== Drosophila melanogaster larval midgut proteome across puparium formation ==

Midguts were dissected from w1118 fruit flies at 4 h before, at, and 2 h after puparium formation. Across this window a pulse of the steroid hormone ecdysone triggers destruction of the larval midgut through autophagy-dependent cell death. Cathepsins such as Cathepsin L are lysosomal cysteine proteases that break down material delivered to the autolysosome.

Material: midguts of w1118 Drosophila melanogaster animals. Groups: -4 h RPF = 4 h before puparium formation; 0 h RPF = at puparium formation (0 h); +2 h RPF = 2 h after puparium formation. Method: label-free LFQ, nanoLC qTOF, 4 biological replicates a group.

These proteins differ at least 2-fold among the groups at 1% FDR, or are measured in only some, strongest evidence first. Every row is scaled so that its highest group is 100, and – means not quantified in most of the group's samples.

  Dmel\CG7298, Chitin-binding type-2 domain-containing protein [Q9VW90] | -4 h RPF = 100, 0 h RPF = 6, +2 h RPF = 2
  yip7, Machete [Q9VRS4] | -4 h RPF = 100, 0 h RPF = 8, +2 h RPF = 4
  Jon25Bii, Jonah 25Bii, isoform A [Q9VMX8] | -4 h RPF = 100, 0 h RPF = 8, +2 h RPF = 4
  Q9VDT3, CG4562, isoform A | -4 h RPF = 100, 0 h RPF = 24, +2 h RPF = 4
  CG6933-RA, CG6933, isoform B [Q8MR04] | -4 h RPF = 100, 0 h RPF = 3, +2 h RPF = –
  betaTry, Trypsin beta [P35004] | -4 h RPF = 100, 0 h RPF = 13, +2 h RPF = 5
  Jon65Aiii, GH01508p [Q9VRS7] | -4 h RPF = 100, 0 h RPF = 23, +2 h RPF = 11
  Dmel\CG5084, CG5084, isoform A [A1ZB17] | -4 h RPF = 100, 0 h RPF = 8, +2 h RPF = 5
  gammaTry/deltaTry, Trypsin gamma [C0HKA3] | -4 h RPF = 100, 0 h RPF = 22, +2 h RPF = 8
  CG7953, CG7953-PA [C0MK43] | -4 h RPF = 100, 0 h RPF = 47, +2 h RPF = 9
  Dmel\CG31789, LP09219p [Q8INX6] | -4 h RPF = 100, 0 h RPF = 19, +2 h RPF = 15
  M9PF73, Uncharacterized protein, isoform C | -4 h RPF = 100, 0 h RPF = 28, +2 h RPF = 8
  Muc68E, Mucin 68E [Q7KUI0] | -4 h RPF = 11, 0 h RPF = 100, +2 h RPF = 64
  GstT4, GH16740p [Q8MRM0] | -4 h RPF = 100, 0 h RPF = 33, +2 h RPF = 18
  BcDNA:RE47447, RE47447p [Q9VAK3] | -4 h RPF = 100, 0 h RPF = 33, +2 h RPF = 21
  Dmel\CG5973, CG5973, isoform A [Q9VM11] | -4 h RPF = 100, 0 h RPF = 33, +2 h RPF = 24
  Dmel\CG7017, CG7017, isoform A [Q9VW93] | -4 h RPF = 100, 0 h RPF = 54, +2 h RPF = 14
  Dmel\CG12519, GEO09638p1 [Q9VVZ6] | -4 h RPF = 25, 0 h RPF = 53, +2 h RPF = 100
  Ndae1, Anion exchange protein [M9PCT2] | -4 h RPF = 100, 0 h RPF = 26, +2 h RPF = 14
  fax, Failed axon connections [Q95RI5] | -4 h RPF = 30, 0 h RPF = 65, +2 h RPF = 100
  Jon65Aiv, Jonah 65Aiv [Q9VRS6] | -4 h RPF = 100, 0 h RPF = 45, +2 h RPF = 29
  Muc55B, RE37683p [Q8SXS5] | -4 h RPF = 100, 0 h RPF = 42, +2 h RPF = 26
  Dmel\CG3106, CG3106, isoform A [Q9W322] | -4 h RPF = 100, 0 h RPF = 49, +2 h RPF = 33
  BcDNA:RE57454, GEO12560p1 [Q8MT42] | -4 h RPF = 100, 0 h RPF = 29, +2 h RPF = 17
  CG8997, CG8997 protein [Q9V3A0] | -4 h RPF = 100, 0 h RPF = 59, +2 h RPF = 20
  Vha100-5, V-type proton ATPase subunit a [Q9VKF6] | -4 h RPF = 100, 0 h RPF = 44, +2 h RPF = 30
  mEFG1, Elongation factor G, mitochondrial [Q9VM33] | -4 h RPF = 100, 0 h RPF = 18, +2 h RPF = –
  CtsL1, Cathepsin L1 [Q95029] | -4 h RPF = 28, 0 h RPF = 69, +2 h RPF = 100
  mip130, EG:86E4.4 protein [O46093] | -4 h RPF = 100, 0 h RPF = 10, +2 h RPF = 8
  ninaD, FI02050p [Q8INY3] | -4 h RPF = 100, 0 h RPF = 44, +2 h RPF = 30
  CG3523-RA, Fatty acid synthase 1, isoform C [B7Z001] | -4 h RPF = 100, 0 h RPF = 54, +2 h RPF = 33
  Jon25Bi, Serine protease SER4 [O16101] | -4 h RPF = 100, 0 h RPF = 26, +2 h RPF = 15
  M9PHQ1, CG1718, isoform D | -4 h RPF = 100, 0 h RPF = 41, +2 h RPF = 23
  BcDNA:LP01183, CG8661 protein [Q9VX57] | -4 h RPF = 100, 0 h RPF = 24, +2 h RPF = –
  Kaz-m1, Enhancer of split M1 protein [O97176] | -4 h RPF = 100, 0 h RPF = 57, +2 h RPF = 32
  Dmel\CG11162, Fatty acid hydroxylase domain-containing protein [Q9VYA2] | -4 h RPF = 100, 0 h RPF = 53, +2 h RPF = 34
  CG17636-RA, MIP19773p [D5A7L0] | -4 h RPF = 100, 0 h RPF = 50, +2 h RPF = 33
  shg, DE-cadherin [Q24298] | -4 h RPF = 30, 0 h RPF = 53, +2 h RPF = 100
  alphaTry, Trypsin alpha [P04814] | -4 h RPF = 100, 0 h RPF = 31, +2 h RPF = –
  Jon74E, Jonah 74E, isoform A [Q9VVI4] | -4 h RPF = 100, 0 h RPF = 25, +2 h RPF = –
  bl, HnRNP K protein homolog [Q9V948] | -4 h RPF = 39, 0 h RPF = 84, +2 h RPF = 100
  Dmel\CG34301, GEO11065p1 [Q6IKG0] | -4 h RPF = 31, 0 h RPF = 26, +2 h RPF = 100
  Mmp1, Matrix metalloproteinase 1, isoform J [A0A0B4K7H5] | -4 h RPF = 40, 0 h RPF = 72, +2 h RPF = 100
  Dmel\CG18179, RE53819p [Q9VT24] | -4 h RPF = –, 0 h RPF = 18, +2 h RPF = 100
  Cyp309a1, Probable cytochrome P450 309a1 [Q9VQD2] | -4 h RPF = 100, 0 h RPF = 37, +2 h RPF = 26
  CG15533, Sphingomyelin phosphodiesterase [Q9VA78] | -4 h RPF = 100, 0 h RPF = 37, +2 h RPF = 27
  LysS, Lysozyme S [P37160] | -4 h RPF = 100, 0 h RPF = 32, +2 h RPF = 29
  Zasp52, PDZ and LIM domain protein Zasp [A1ZA47] | -4 h RPF = 47, 0 h RPF = 85, +2 h RPF = 100
  CG2930-RA, CG2930, isoform A [Q9W4P6] | -4 h RPF = 100, 0 h RPF = 53, +2 h RPF = 34
  Pen, Importin subunit alpha [P52295] | -4 h RPF = 33, 0 h RPF = 60, +2 h RPF = 100
  Dmel\CG15818, LP02603p [Q9VM16] | -4 h RPF = 90, 0 h RPF = 100, +2 h RPF = 37
  CG4928, UNC93-like protein [Q9Y115] | -4 h RPF = 100, 0 h RPF = 52, +2 h RPF = 23
  pod1, Coronin [A8JV09] | -4 h RPF = 44, 0 h RPF = 91, +2 h RPF = 100
  qua, Villin-like protein quail [Q23989] | -4 h RPF = 100, 0 h RPF = 87, +2 h RPF = 33
  CG32302, Chitin-binding type-2 domain-containing protein [Q9W030] | -4 h RPF = 100, 0 h RPF = 27, +2 h RPF = –
  Hsp23, Heat shock protein 23 [P02516] | -4 h RPF = 23, 0 h RPF = 100, +2 h RPF = 60
  mfas, MIP15217p [D3DMM4] | -4 h RPF = 40, 0 h RPF = 61, +2 h RPF = 100
  Dmel\CG7290, CG7290, isoform A [Q9VW91] | -4 h RPF = 100, 0 h RPF = 32, +2 h RPF = –
  Galk, GH11113p [Q95U34] | -4 h RPF = 42, 0 h RPF = 55, +2 h RPF = 100
  AcCoAS, Acetyl-coenzyme A synthetase [Q9VP61] | -4 h RPF = 100, 0 h RPF = 57, +2 h RPF = 37
  vanin-like, Vanin-like protein 1 [Q9NFP1] | -4 h RPF = 100, 0 h RPF = 61, +2 h RPF = 44
  Srp54, LD29830p [Q9VL71] | -4 h RPF = 40, 0 h RPF = 76, +2 h RPF = 100
  sphe, trypsin [Q9VXC8] | -4 h RPF = 100, 0 h RPF = 47, +2 h RPF = 38
  betaTub60D, Tubulin beta-3 chain [P08841] | -4 h RPF = 43, 0 h RPF = 68, +2 h RPF = 100
  fon, Fondue, isoform A [Q8INW9] | -4 h RPF = 39, 0 h RPF = 100, +2 h RPF = 50
  Dmel\CG10912, GH07575p [Q7K1H9] | -4 h RPF = 100, 0 h RPF = 85, +2 h RPF = 36
  Hsp27, Heat shock protein 27 [P02518] | -4 h RPF = 30, 0 h RPF = 71, +2 h RPF = 100
  CG7433, CG7433, isoform A [Q9VW68] | -4 h RPF = 100, 0 h RPF = 62, +2 h RPF = 49
  veil, 5'-nucleotidase [Q7K0L5] | -4 h RPF = 100, 0 h RPF = 56, +2 h RPF = 45
  Nipsnap, Protein NipSnap [Q9VXK0] | -4 h RPF = 100, 0 h RPF = 59, +2 h RPF = 47
  CalpB, Calpain-B [Q9VT65] | -4 h RPF = 49, 0 h RPF = 67, +2 h RPF = 100
  Muc26B, Mucin 26B [Q9VMG7] | -4 h RPF = 100, 0 h RPF = 33, +2 h RPF = –
  kraken, Probable serine hydrolase [O18391] | -4 h RPF = 100, 0 h RPF = 61, +2 h RPF = 45
  Septin1, Septin-1 [P42207] | -4 h RPF = 43, 0 h RPF = 70, +2 h RPF = 100
  DmelL2, FI01825p [Q9VB89] | -4 h RPF = 100, 0 h RPF = 32, +2 h RPF = –
  mod(mdg4), Modifier of mdg4 [Q86B87] | -4 h RPF = 48, 0 h RPF = 98, +2 h RPF = 100
  Sec61beta, Protein transport protein Sec61 subunit beta [Q7JZN0] | -4 h RPF = 100, 0 h RPF = 74, +2 h RPF = 50
  CG11470, Uncharacterized protein, isoform A [Q9VAK2] | -4 h RPF = 100, 0 h RPF = 34, +2 h RPF = –
  Jheh3, Juvenile hormone epoxide hydrolase 3 [Q7K1W4] | -4 h RPF = 100, 0 h RPF = 67, +2 h RPF = 50
  Nasp, Nuclear autoantigenic sperm protein homolog [Q9I7K6] | -4 h RPF = 45, 0 h RPF = 78, +2 h RPF = 100
  ATPsynF, Putative ATP synthase subunit f, mitochondrial [Q9W141] | -4 h RPF = 100, 0 h RPF = 57, +2 h RPF = 49
  Cyp311a1, Probable cytochrome P450 311a1 [Q9VYQ7] | -4 h RPF = 100, 0 h RPF = 69, +2 h RPF = 49
  ras, Inosine-5'-monophosphate dehydrogenase [Q07152] | -4 h RPF = 46, 0 h RPF = 90, +2 h RPF = 100
  Pli, Protein pellino [O77237] | -4 h RPF = 50, 0 h RPF = 100, +2 h RPF = 85
  ND-B14.5A, EG:152A3.7 protein [O97418] | -4 h RPF = 100, 0 h RPF = 61, +2 h RPF = 49
  4E-T, Eukaryotic translation initiation factor 4E transporter [Q8IH18] | -4 h RPF = 100, 0 h RPF = 44, +2 h RPF = 37
  bcn92 [O46096] | -4 h RPF = 100, 0 h RPF = 62, +2 h RPF = 47
  Dmel\CG18135, LD45843p [Q9VVV6] | -4 h RPF = 100, 0 h RPF = 45, +2 h RPF = 56
  Dmel\CG9021, CG9021, isoform A [Q9VML5] | -4 h RPF = 78, 0 h RPF = 100, +2 h RPF = 39
  Sh3beta, SH3 domain-binding glutamic acid-rich protein homolog [Q9NFP5] | -4 h RPF = 50, 0 h RPF = 78, +2 h RPF = 100
  casp, Caspar, isoform C [A0A0B4LFH2] | -4 h RPF = 50, 0 h RPF = 91, +2 h RPF = 100
  ATPsynCF6, ATP synthase-coupling factor 6, mitochondrial [Q24407] | -4 h RPF = 100, 0 h RPF = 55, +2 h RPF = 48
  CG9396-RA, Mitochondrial pyruvate carrier [Q9VHB2] | -4 h RPF = 100, 0 h RPF = 70, +2 h RPF = 48
  Dmel\CG33127, IP10114p [Q86B58] | -4 h RPF = 100, 0 h RPF = 37, +2 h RPF = 95
  Dmel\CG15255, Metalloendopeptidase [Q9V445] | -4 h RPF = 100, 0 h RPF = 45, +2 h RPF = 46
  Dmel\CG5506, LP12049p [Q9VVM2] | -4 h RPF = 100, 0 h RPF = 59, +2 h RPF = 38
  Mal-A3, Maltase A3 [P07192] | -4 h RPF = 100, 0 h RPF = 48, +2 h RPF = 62
  Trmt61, tRNA (adenine(58)-N(1))-methyltransferase catalytic subunit TRMT61A [Q9VBH7] | -4 h RPF = 42, 0 h RPF = 88, +2 h RPF = 100
  Npc2d, Niemann-Pick type C-2d [Q9VH32] | -4 h RPF = 100, 0 h RPF = 42, +2 h RPF = –
  pyd3, Beta-alanine synthase [Q9VI04] | -4 h RPF = 46, 0 h RPF = 100, +2 h RPF = 82
  CG2159, GH16843p [Q8I941] | -4 h RPF = 49, 0 h RPF = 100, +2 h RPF = 77
  l(3)72Dr, Lethal (3) 72Dr [Q9VV00] | -4 h RPF = 49, 0 h RPF = 64, +2 h RPF = 100

Many secreted digestive serine proteases, including Jonah family members, trypsins and Machete, are highest before puparium formation and fall sharply afterwards, as the larval gut stops working as a digestive organ. Cathepsin L1 rises steadily to peak 2 h after puparium formation, in line with rising lysosomal degradative activity during midgut breakdown. Mucin 68E peaks at puparium formation itself.